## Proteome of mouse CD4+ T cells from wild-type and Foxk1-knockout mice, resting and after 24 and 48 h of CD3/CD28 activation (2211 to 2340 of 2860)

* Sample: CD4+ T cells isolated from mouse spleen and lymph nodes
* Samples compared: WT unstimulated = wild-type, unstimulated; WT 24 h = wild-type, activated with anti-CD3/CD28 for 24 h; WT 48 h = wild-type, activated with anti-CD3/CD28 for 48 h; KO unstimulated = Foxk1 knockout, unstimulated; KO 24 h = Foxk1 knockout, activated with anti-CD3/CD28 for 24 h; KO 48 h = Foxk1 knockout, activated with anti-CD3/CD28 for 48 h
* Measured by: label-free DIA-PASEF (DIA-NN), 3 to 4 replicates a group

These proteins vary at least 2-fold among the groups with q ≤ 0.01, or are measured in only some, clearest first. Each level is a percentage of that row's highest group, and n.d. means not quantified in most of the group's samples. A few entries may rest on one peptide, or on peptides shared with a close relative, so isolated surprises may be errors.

* Cytosolic Fe-S cluster assembly factor NUBP2 (Nubp2) — WT unstimulated = 49, WT 24 h = 99, WT 48 h = 87, KO unstimulated = 59, KO 24 h = 98, KO 48 h = 100
* Alpha- and gamma-adaptin-binding protein p34 (Aagab) — WT unstimulated = 31, WT 24 h = 100, WT 48 h = 88, KO unstimulated = 64, KO 24 h = 95, KO 48 h = 80
* Protein N-lysine methyltransferase METTL21D (Vcpkmt) — WT unstimulated = 31, WT 24 h = 49, WT 48 h = 100, KO unstimulated = n.d., KO 24 h = 49, KO 48 h = 52
* Small ribosomal subunit protein uS3m (Mrps24) — WT unstimulated = 48, WT 24 h = 66, WT 48 h = 94, KO unstimulated = 48, KO 24 h = 66, KO 48 h = 100
* Zinc finger protein 930 (Zfp930) — WT unstimulated = 50, WT 24 h = 63, WT 48 h = 100, KO unstimulated = 39, KO 24 h = 67, KO 48 h = 87
* Torsin-3A (Tor3a) — WT unstimulated = 80, WT 24 h = 36, WT 48 h = 39, KO unstimulated = 100, KO 24 h = 44, KO 48 h = 41
* Thromboxane-A synthase (Tbxas1) — WT unstimulated = 72, WT 24 h = 36, WT 48 h = 27, KO unstimulated = 100, KO 24 h = 37, KO 48 h = 28
* Cyclin-H (Ccnh) — WT unstimulated = 63, WT 24 h = 78, WT 48 h = 100, KO unstimulated = 46, KO 24 h = 77, KO 48 h = 97
* Sulfhydryl oxidase 2 (Qsox2) — WT unstimulated = 41, WT 24 h = 69, WT 48 h = 100, KO unstimulated = 53, KO 24 h = 71, KO 48 h = 77
* Plastin-1 (Pls1) — WT unstimulated = 78, WT 24 h = 33, WT 48 h = n.d., KO unstimulated = 100, KO 24 h = 45, KO 48 h = 33
* High mobility group protein B2 (Hmgb2) — WT unstimulated = 100, WT 24 h = 49, WT 48 h = 65, KO unstimulated = 97, KO 24 h = 44, KO 48 h = 53
* Casein kinase I isoform epsilon (Csnk1e) — WT unstimulated = 44, WT 24 h = 66, WT 48 h = 100, KO unstimulated = 50, KO 24 h = 70, KO 48 h = 88
* Large ribosomal subunit protein eL24 (Rpl24) — WT unstimulated = 59, WT 24 h = 88, WT 48 h = 84, KO unstimulated = 44, KO 24 h = 68, KO 48 h = 100
* Vitronectin (Vtn) — WT unstimulated = 100, WT 24 h = 52, WT 48 h = 57, KO unstimulated = 93, KO 24 h = 72, KO 48 h = 43
* ATP-dependent (S)-NAD(P)H-hydrate dehydratase (Naxd) — WT unstimulated = 86, WT 24 h = 50, WT 48 h = 48, KO unstimulated = 100, KO 24 h = 47, KO 48 h = 42
* B-cell CLL/lymphoma 9-like protein (Bcl9l) — WT unstimulated = 100, WT 24 h = 51, WT 48 h = 42, KO unstimulated = 100, KO 24 h = 60, KO 48 h = 43
* Replication protein A 32 kDa subunit (Rpa2) — WT unstimulated = 46, WT 24 h = 56, WT 48 h = 96, KO unstimulated = 55, KO 24 h = 48, KO 48 h = 100
* C-C chemokine receptor type 7 (Ccr7) — WT unstimulated = 67, WT 24 h = 100, WT 48 h = 40, KO unstimulated = 69, KO 24 h = 79, KO 48 h = 45
* Lysine-specific demethylase 5C (Kdm5c) — WT unstimulated = 50, WT 24 h = 71, WT 48 h = 100, KO unstimulated = 48, KO 24 h = 70, KO 48 h = 82
* Small ribosomal subunit protein uS12 (Rps23) — WT unstimulated = 53, WT 24 h = 100, WT 48 h = 76, KO unstimulated = 48, KO 24 h = 91, KO 48 h = 89
* cAMP-regulated phosphoprotein 19 (Arpp19) — WT unstimulated = 38, WT 24 h = 69, WT 48 h = 100, KO unstimulated = 50, KO 24 h = 65, KO 48 h = 93
* Rho-related GTP-binding protein RhoH (Rhoh) — WT unstimulated = 100, WT 24 h = 50, WT 48 h = 40, KO unstimulated = 76, KO 24 h = 47, KO 48 h = 38
* Protein HEXIM2 (Hexim2) — WT unstimulated = 41, WT 24 h = 52, WT 48 h = 100, KO unstimulated = 56, KO 24 h = 39, KO 48 h = 86
* Large ribosomal subunit protein mL64 (Gadd45gip1) — WT unstimulated = 42, WT 24 h = 51, WT 48 h = 88, KO unstimulated = 37, KO 24 h = 40, KO 48 h = 100
* POC1 centriolar protein homolog B (Poc1b) — WT unstimulated = 100, WT 24 h = 44, WT 48 h = 46, KO unstimulated = 88, KO 24 h = 40, KO 48 h = 43
* Cyclic AMP-responsive element-binding protein 1 (Creb1) — WT unstimulated = 86, WT 24 h = 51, WT 48 h = 37, KO unstimulated = 100, KO 24 h = 49, KO 48 h = 31
* FLYWCH-type zinc finger-containing protein 1 (Flywch1) — WT unstimulated = 100, WT 24 h = 44, WT 48 h = 53, KO unstimulated = 95, KO 24 h = 72, KO 48 h = 52
* Retrovirus-related Env polyprotein from Fv-4 locus (Fv4) — WT unstimulated = 41, WT 24 h = 88, WT 48 h = 100, KO unstimulated = 40, KO 24 h = 81, KO 48 h = 83
* ER membrane protein complex subunit 8 (Emc8) — WT unstimulated = 58, WT 24 h = 70, WT 48 h = 100, KO unstimulated = 44, KO 24 h = 53, KO 48 h = 97
* CTD small phosphatase-like protein 2 (Ctdspl2) — WT unstimulated = 100, WT 24 h = 55, WT 48 h = 63, KO unstimulated = 93, KO 24 h = 50, KO 48 h = 56
* Leukosialin (Spn) — WT unstimulated = 100, WT 24 h = 77, WT 48 h = 48, KO unstimulated = 74, KO 24 h = 73, KO 48 h = 50
* Transmembrane protein 131 (Tmem131) — WT unstimulated = 49, WT 24 h = 100, WT 48 h = 85, KO unstimulated = 40, KO 24 h = 99, KO 48 h = 99
* Malectin (Mlec) — WT unstimulated = 92, WT 24 h = 71, WT 48 h = 49, KO unstimulated = 100, KO 24 h = 69, KO 48 h = 56
* Protein sprouty homolog 1 (Spry1) — WT unstimulated = n.d., WT 24 h = 99, WT 48 h = 51, KO unstimulated = n.d., KO 24 h = 100, KO 48 h = 45
* Transmembrane channel-like protein 6 (Tmc6) — WT unstimulated = 95, WT 24 h = 87, WT 48 h = 43, KO unstimulated = 100, KO 24 h = 86, KO 48 h = 68
* Protein EURL homolog (Eurl) — WT unstimulated = 49, WT 24 h = 84, WT 48 h = 84, KO unstimulated = 52, KO 24 h = 90, KO 48 h = 100
* Pterin-4-alpha-carbinolamine dehydratase 2 (Pcbd2) — WT unstimulated = 100, WT 24 h = 49, WT 48 h = 36, KO unstimulated = 92, KO 24 h = 51, KO 48 h = 43
* DDB1- and CUL4-associated factor 15 (Dcaf15) — WT unstimulated = 46, WT 24 h = 88, WT 48 h = 89, KO unstimulated = 24, KO 24 h = 78, KO 48 h = 100
* Ubiquitin-fold modifier 1 (Ufm1) — WT unstimulated = 82, WT 24 h = 100, WT 48 h = 23, KO unstimulated = 44, KO 24 h = 69, KO 48 h = 65
* MICOS complex subunit Mic27 (Apool) — WT unstimulated = 87, WT 24 h = 68, WT 48 h = 50, KO unstimulated = 100, KO 24 h = 79, KO 48 h = 69
* DNA repair protein SWI5 homolog (Swi5) — WT unstimulated = 33, WT 24 h = 100, WT 48 h = 63, KO unstimulated = 57, KO 24 h = 76, KO 48 h = 61
* Steroid hormone receptor ERR1 (Esrra/Esrrb) — WT unstimulated = 24, WT 24 h = 48, WT 48 h = 75, KO unstimulated = 50, KO 24 h = 41, KO 48 h = 100
* Mitochondrial translation release factor in rescue (Mtrfr) — WT unstimulated = 91, WT 24 h = 33, WT 48 h = 36, KO unstimulated = 100, KO 24 h = 28, KO 48 h = 25
* STE20-related kinase adapter protein alpha (Strada) — WT unstimulated = 53, WT 24 h = 82, WT 48 h = 97, KO unstimulated = 50, KO 24 h = 100, KO 48 h = 86
* Myosin regulatory light polypeptide 9 (Myl9) — WT unstimulated = 81, WT 24 h = 62, WT 48 h = 34, KO unstimulated = 100, KO 24 h = 64, KO 48 h = 37
* PHD finger protein 11B (Phf11b) — WT unstimulated = 100, WT 24 h = 32, WT 48 h = n.d., KO unstimulated = 52, KO 24 h = 35, KO 48 h = 30
* E3 ubiquitin-protein ligase HECTD3 (Hectd3) — WT unstimulated = 100, WT 24 h = 46, WT 48 h = 54, KO unstimulated = 91, KO 24 h = 49, KO 48 h = 44
* Peroxidasin homolog (Pxdn) — WT unstimulated = 100, WT 24 h = 36, WT 48 h = n.d., KO unstimulated = 70, KO 24 h = 54, KO 48 h = n.d.
* Sal-like protein 2 (Sall2) — WT unstimulated = 23, WT 24 h = 31, WT 48 h = 100, KO unstimulated = 31, KO 24 h = 34, KO 48 h = 57
* ADP-sugar pyrophosphatase (Nudt5) — WT unstimulated = 52, WT 24 h = 86, WT 48 h = 100, KO unstimulated = 48, KO 24 h = 86, KO 48 h = 96
* Immunoglobulin kappa variable 1-135 (Igkv1-135) — WT unstimulated = 96, WT 24 h = 35, WT 48 h = n.d., KO unstimulated = 100, KO 24 h = 49, KO 48 h = n.d.
* Tubulin beta-5 chain (Tubb5) — WT unstimulated = 45, WT 24 h = 90, WT 48 h = 94, KO unstimulated = 58, KO 24 h = 82, KO 48 h = 100
* RIKEN cDNA 9930111J21 gene 2 (9930111J21Rik2) — WT unstimulated = 100, WT 24 h = 54, WT 48 h = 45, KO unstimulated = 87, KO 24 h = 68, KO 48 h = 40
* Large ribosomal subunit protein mL55 (Mrpl55) — WT unstimulated = 47, WT 24 h = 79, WT 48 h = 75, KO unstimulated = 51, KO 24 h = 75, KO 48 h = 100
* ELMO domain-containing protein 2 (Elmod2) — WT unstimulated = 100, WT 24 h = 68, WT 48 h = 36, KO unstimulated = 79, KO 24 h = 60, KO 48 h = 41
* Endothelial cell-selective adhesion molecule (Esam) — WT unstimulated = 59, WT 24 h = n.d., WT 48 h = n.d., KO unstimulated = 100, KO 24 h = 42, KO 48 h = 23
* Pleckstrin homology domain-containing family F member 2 (Plekhf2) — WT unstimulated = 100, WT 24 h = 70, WT 48 h = 52, KO unstimulated = 91, KO 24 h = 78, KO 48 h = 44
* DGAT1/2-independent enzyme synthesizing storage lipids (Tmem68) — WT unstimulated = 100, WT 24 h = 62, WT 48 h = 49, KO unstimulated = 94, KO 24 h = 63, KO 48 h = 39
* Guanylate-binding protein 10 (Gbp10) — WT unstimulated = 69, WT 24 h = 84, WT 48 h = 48, KO unstimulated = 68, KO 24 h = 100, KO 48 h = 68
* Eukaryotic translation initiation factor 1A (Eif1a) — WT unstimulated = 38, WT 24 h = 49, WT 48 h = 92, KO unstimulated = 30, KO 24 h = 56, KO 48 h = 100
* DENN domain-containing protein 1A (Dennd1a) — WT unstimulated = 100, WT 24 h = 68, WT 48 h = 34, KO unstimulated = 86, KO 24 h = 86, KO 48 h = 48
* Small vasohibin-binding protein (Svbp) — WT unstimulated = 79, WT 24 h = 100, WT 48 h = 42, KO unstimulated = 92, KO 24 h = 88, KO 48 h = 56
* ALS2 C-terminal-like protein (Als2cl) — WT unstimulated = 100, WT 24 h = 55, WT 48 h = 44, KO unstimulated = 95, KO 24 h = 55, KO 48 h = 50
* UPF3 regulator of nonsense transcripts homolog A (Yeast) (Upf3a) — WT unstimulated = 93, WT 24 h = 80, WT 48 h = 40, KO unstimulated = 79, KO 24 h = 100, KO 48 h = 41
* Nucleoside diphosphate kinase A (Nme1) — WT unstimulated = 59, WT 24 h = 100, WT 48 h = 93, KO unstimulated = 49, KO 24 h = 83, KO 48 h = 99
* Large ribosomal subunit protein eL31 (Rpl31) — WT unstimulated = 49, WT 24 h = 100, WT 48 h = 100, KO unstimulated = 57, KO 24 h = 98, KO 48 h = 99
* Nucleolar GTP-binding protein 2 (Gnl2) — WT unstimulated = 54, WT 24 h = 86, WT 48 h = 100, KO unstimulated = 49, KO 24 h = 73, KO 48 h = 91
* Lysozyme C-1 (Lyz1) — WT unstimulated = 83, WT 24 h = 55, WT 48 h = 30, KO unstimulated = 100, KO 24 h = 51, KO 48 h = 37
* Aflatoxin B1 aldehyde reductase member 2 (Akr7a2) — WT unstimulated = 88, WT 24 h = 83, WT 48 h = 49, KO unstimulated = 100, KO 24 h = 89, KO 48 h = 63
* Homocysteine-responsive endoplasmic reticulum-resident ubiquitin-like domain member 1 protein (Herpud1) — WT unstimulated = 29, WT 24 h = 59, WT 48 h = 100, KO unstimulated = 35, KO 24 h = 96, KO 48 h = 55
* tRNA N(3)-cytidine methyltransferase METTL2 (Mettl2) — WT unstimulated = 46, WT 24 h = 69, WT 48 h = 100, KO unstimulated = 42, KO 24 h = 64, KO 48 h = 89
* DnaJ homolog subfamily C member 24 (Dnajc24) — WT unstimulated = 56, WT 24 h = 100, WT 48 h = 92, KO unstimulated = 46, KO 24 h = 93, KO 48 h = 86
* BBSome complex member BBS1 (Bbs1) — WT unstimulated = 100, WT 24 h = 70, WT 48 h = 47, KO unstimulated = 97, KO 24 h = 77, KO 48 h = 53
* Protein yippee-like 5 (Ypel5) — WT unstimulated = 100, WT 24 h = 67, WT 48 h = 50, KO unstimulated = 98, KO 24 h = 85, KO 48 h = 66
* Proteoglycan 3 (Prg3) — WT unstimulated = 38, WT 24 h = 24, WT 48 h = n.d., KO unstimulated = 100, KO 24 h = 27, KO 48 h = n.d.
* Carboxypeptidase Q (Cpq) — WT unstimulated = 80, WT 24 h = n.d., WT 48 h = n.d., KO unstimulated = 100, KO 24 h = 27, KO 48 h = n.d.
* Sodium/hydrogen exchanger 9 (Slc9a9) — WT unstimulated = 94, WT 24 h = 36, WT 48 h = n.d., KO unstimulated = 100, KO 24 h = 50, KO 48 h = n.d.
* NADH dehydrogenase [ubiquinone] 1 beta subcomplex subunit 7 (Ndufb7) — WT unstimulated = 94, WT 24 h = 58, WT 48 h = 45, KO unstimulated = 100, KO 24 h = 59, KO 48 h = 48
* Phosphorylase b kinase regulatory subunit beta (Phkb) — WT unstimulated = 65, WT 24 h = 37, WT 48 h = 40, KO unstimulated = 85, KO 24 h = 100, KO 48 h = 53
* Ribosomal RNA small subunit methyltransferase NEP1 (Emg1) — WT unstimulated = 53, WT 24 h = 75, WT 48 h = 95, KO unstimulated = 48, KO 24 h = 65, KO 48 h = 100
* Forkhead box protein K2 (Foxk2) — WT unstimulated = 48, WT 24 h = 74, WT 48 h = 100, KO unstimulated = 51, KO 24 h = 80, KO 48 h = 90
* Polycomb group RING finger protein 6 (Pcgf6) — WT unstimulated = 53, WT 24 h = 71, WT 48 h = 100, KO unstimulated = 48, KO 24 h = 85, KO 48 h = 92
* Immunoglobulin heavy variable V14-3 (Ighv14-3) — WT unstimulated = 87, WT 24 h = 31, WT 48 h = n.d., KO unstimulated = 100, KO 24 h = n.d., KO 48 h = n.d.
* 1-phosphatidylinositol 4,5-bisphosphate phosphodiesterase beta-2 (Plcb2) — WT unstimulated = 100, WT 24 h = 59, WT 48 h = 51, KO unstimulated = 91, KO 24 h = 66, KO 48 h = 45
* Vacuolar ATPase assembly integral membrane protein Vma21 (Vma21) — WT unstimulated = 71, WT 24 h = 57, WT 48 h = 35, KO unstimulated = 100, KO 24 h = 51, KO 48 h = 40
* Serine incorporator 3 (Serinc3) — WT unstimulated = n.d., WT 24 h = 47, WT 48 h = 82, KO unstimulated = n.d., KO 24 h = 35, KO 48 h = 100
* Vesicle-trafficking protein SEC22b (Sec22b) — WT unstimulated = 89, WT 24 h = 70, WT 48 h = 50, KO unstimulated = 100, KO 24 h = 77, KO 48 h = 59
* Mixed lineage kinase domain-like protein (Mlkl) — WT unstimulated = 42, WT 24 h = 51, WT 48 h = 62, KO unstimulated = 42, KO 24 h = 64, KO 48 h = 100
* RIKEN cDNA 3110082I17 gene (3110082I17Rik) — WT unstimulated = 48, WT 24 h = 100, WT 48 h = 91, KO unstimulated = 41, KO 24 h = 79, KO 48 h = 70
* MORF4 family-associated protein 1 (Mrfap1) — WT unstimulated = 37, WT 24 h = 100, WT 48 h = 58, KO unstimulated = 56, KO 24 h = 76, KO 48 h = 75
* Glutamyl-tRNA(Gln) amidotransferase subunit B, mitochondrial (Gatb) — WT unstimulated = 37, WT 24 h = 68, WT 48 h = 100, KO unstimulated = 65, KO 24 h = 60, KO 48 h = 89
* Retinoic acid receptor RXR-beta (Rxrb) — WT unstimulated = 43, WT 24 h = 65, WT 48 h = 73, KO unstimulated = 47, KO 24 h = 77, KO 48 h = 100
* Cytochrome P450 4B1 (Cyp4b1) — WT unstimulated = 100, WT 24 h = 42, WT 48 h = 25, KO unstimulated = 97, KO 24 h = 57, KO 48 h = 26
* NADH dehydrogenase [ubiquinone] flavoprotein 2, mitochondrial (Ndufv2) — WT unstimulated = 86, WT 24 h = 75, WT 48 h = 44, KO unstimulated = 100, KO 24 h = 83, KO 48 h = 57
* Large ribosomal subunit protein eL38 (Rpl38) — WT unstimulated = 63, WT 24 h = 100, WT 48 h = 97, KO unstimulated = 46, KO 24 h = 89, KO 48 h = 93
* Protein FAM210A (Fam210a) — WT unstimulated = 49, WT 24 h = 79, WT 48 h = 100, KO unstimulated = 56, KO 24 h = 83, KO 48 h = 90
* Tubulin beta-1 chain (Tubb1) — WT unstimulated = 52, WT 24 h = 35, WT 48 h = 68, KO unstimulated = 54, KO 24 h = 32, KO 48 h = 100
* High affinity 3',5'-cyclic-AMP phosphodiesterase 7A (Pde7a) — WT unstimulated = n.d., WT 24 h = 39, WT 48 h = 100, KO unstimulated = n.d., KO 24 h = 36, KO 48 h = 53
* Tensin-1 (Tns1) — WT unstimulated = 78, WT 24 h = 52, WT 48 h = 43, KO unstimulated = 100, KO 24 h = 70, KO 48 h = 73
* RNA polymerase II subunit A C-terminal domain phosphatase SSU72 (Ssu72) — WT unstimulated = 65, WT 24 h = 79, WT 48 h = 100, KO unstimulated = 48, KO 24 h = 58, KO 48 h = 91
* Cytokine-like nuclear factor N-PAC (Glyr1) — WT unstimulated = 100, WT 24 h = 61, WT 48 h = 44, KO unstimulated = 98, KO 24 h = 64, KO 48 h = 52
* Centromere-associated protein E (Cenpe) — WT unstimulated = 62, WT 24 h = 46, WT 48 h = 100, KO unstimulated = 55, KO 24 h = 43, KO 48 h = 75
* Ribosomal protein S6 kinase beta-2 (Rps6kb2) — WT unstimulated = 100, WT 24 h = 55, WT 48 h = 45, KO unstimulated = 96, KO 24 h = 66, KO 48 h = 38
* Basic leucine zipper transcriptional factor ATF-like (Batf) — WT unstimulated = 36, WT 24 h = 53, WT 48 h = 100, KO unstimulated = n.d., KO 24 h = n.d., KO 48 h = 64
* E3 ubiquitin-protein ligase makorin-2 (Mkrn2) — WT unstimulated = 61, WT 24 h = 71, WT 48 h = 100, KO unstimulated = 49, KO 24 h = 88, KO 48 h = 96
* CD226 antigen (Cd226) — WT unstimulated = 70, WT 24 h = 86, WT 48 h = 100, KO unstimulated = 37, KO 24 h = 71, KO 48 h = 83
* RWD domain-containing protein 4 (Rwdd4) — WT unstimulated = 37, WT 24 h = 100, WT 48 h = 74, KO unstimulated = 41, KO 24 h = 80, KO 48 h = 82
* Syntaxin-8 (Stx8) — WT unstimulated = 47, WT 24 h = 91, WT 48 h = 65, KO unstimulated = 88, KO 24 h = 100, KO 48 h = 72
* Tyrosine-protein kinase ABL2 (Abl2) — WT unstimulated = 56, WT 24 h = 67, WT 48 h = 100, KO unstimulated = 45, KO 24 h = 62, KO 48 h = 88
* Large ribosomal subunit protein eL27 (Rpl27) — WT unstimulated = 50, WT 24 h = 78, WT 48 h = 100, KO unstimulated = 52, KO 24 h = 68, KO 48 h = 81
* Protein aurora borealis (Bora) — WT unstimulated = 51, WT 24 h = 46, WT 48 h = 100, KO unstimulated = n.d., KO 24 h = 39, KO 48 h = 62
* HEAT repeat-containing protein 6 (Heatr6) — WT unstimulated = 45, WT 24 h = 66, WT 48 h = 84, KO unstimulated = 53, KO 24 h = 77, KO 48 h = 100
* L-aminoadipate-semialdehyde dehydrogenase-phosphopantetheinyl transferase (Aasdhppt) — WT unstimulated = 41, WT 24 h = 95, WT 48 h = 84, KO unstimulated = n.d., KO 24 h = 81, KO 48 h = 100
* Large ribosomal subunit protein eL20 (Rpl18a) — WT unstimulated = 61, WT 24 h = 94, WT 48 h = 90, KO unstimulated = 48, KO 24 h = 74, KO 48 h = 100
* G-protein coupled receptor-associated sorting protein 1 (Gprasp1) — WT unstimulated = 55, WT 24 h = 66, WT 48 h = 38, KO unstimulated = 66, KO 24 h = 100, KO 48 h = 58
* Steroid receptor RNA activator 1 (Sra1) — WT unstimulated = 54, WT 24 h = 85, WT 48 h = 73, KO unstimulated = 43, KO 24 h = 100, KO 48 h = 89
* Tubulin-specific chaperone E (Tbce) — WT unstimulated = 47, WT 24 h = 73, WT 48 h = 100, KO unstimulated = 53, KO 24 h = 72, KO 48 h = 89
* Nuclear receptor 2C2-associated protein (Nr2c2ap) — WT unstimulated = 100, WT 24 h = 60, WT 48 h = 37, KO unstimulated = 94, KO 24 h = 44, KO 48 h = 42
* Transcription factor EB (Tfeb) — WT unstimulated = 89, WT 24 h = 52, WT 48 h = 67, KO unstimulated = 100, KO 24 h = 56, KO 48 h = 49
* Elongator complex protein 5 (Elp5) — WT unstimulated = 44, WT 24 h = 100, WT 48 h = 92, KO unstimulated = 48, KO 24 h = 81, KO 48 h = 84
* snRNA-activating protein complex subunit 5 (Snapc5) — WT unstimulated = 49, WT 24 h = 94, WT 48 h = 99, KO unstimulated = 49, KO 24 h = 100, KO 48 h = 84
* Ethanolaminephosphotransferase 1 (Selenoi) — WT unstimulated = 26, WT 24 h = 79, WT 48 h = 81, KO unstimulated = n.d., KO 24 h = 100, KO 48 h = 78
* MIT domain-containing protein 1 (Mitd1) — WT unstimulated = 96, WT 24 h = 53, WT 48 h = 61, KO unstimulated = 100, KO 24 h = 51, KO 48 h = 35
* Katanin p60 ATPase-containing subunit A1 (Katna1) — WT unstimulated = 44, WT 24 h = 93, WT 48 h = 70, KO unstimulated = 33, KO 24 h = 100, KO 48 h = 83
* Acyl-CoA (8-3)-desaturase (Fads1) — WT unstimulated = 39, WT 24 h = 61, WT 48 h = 100, KO unstimulated = 42, KO 24 h = 50, KO 48 h = 77
* S-adenosyl-L-methionine-dependent tRNA 4-demethylwyosine synthase TYW1 (Tyw1) — WT unstimulated = 46, WT 24 h = 71, WT 48 h = 82, KO unstimulated = 50, KO 24 h = 80, KO 48 h = 100
* Transmembrane protein 33 (Tmem33) — WT unstimulated = 49, WT 24 h = 90, WT 48 h = 95, KO unstimulated = 66, KO 24 h = 70, KO 48 h = 100
* Serine/threonine-protein phosphatase 2A 65 kDa regulatory subunit A beta isoform (Ppp2r1b) — WT unstimulated = 55, WT 24 h = 92, WT 48 h = 90, KO unstimulated = 45, KO 24 h = 76, KO 48 h = 100
* HCLS1-associated protein X-1 (Hax1) — WT unstimulated = 34, WT 24 h = 61, WT 48 h = 100, KO unstimulated = 47, KO 24 h = 54, KO 48 h = 67
* NFATC2-interacting protein (Nfatc2ip) — WT unstimulated = 82, WT 24 h = 65, WT 48 h = 54, KO unstimulated = 100, KO 24 h = 68, KO 48 h = 47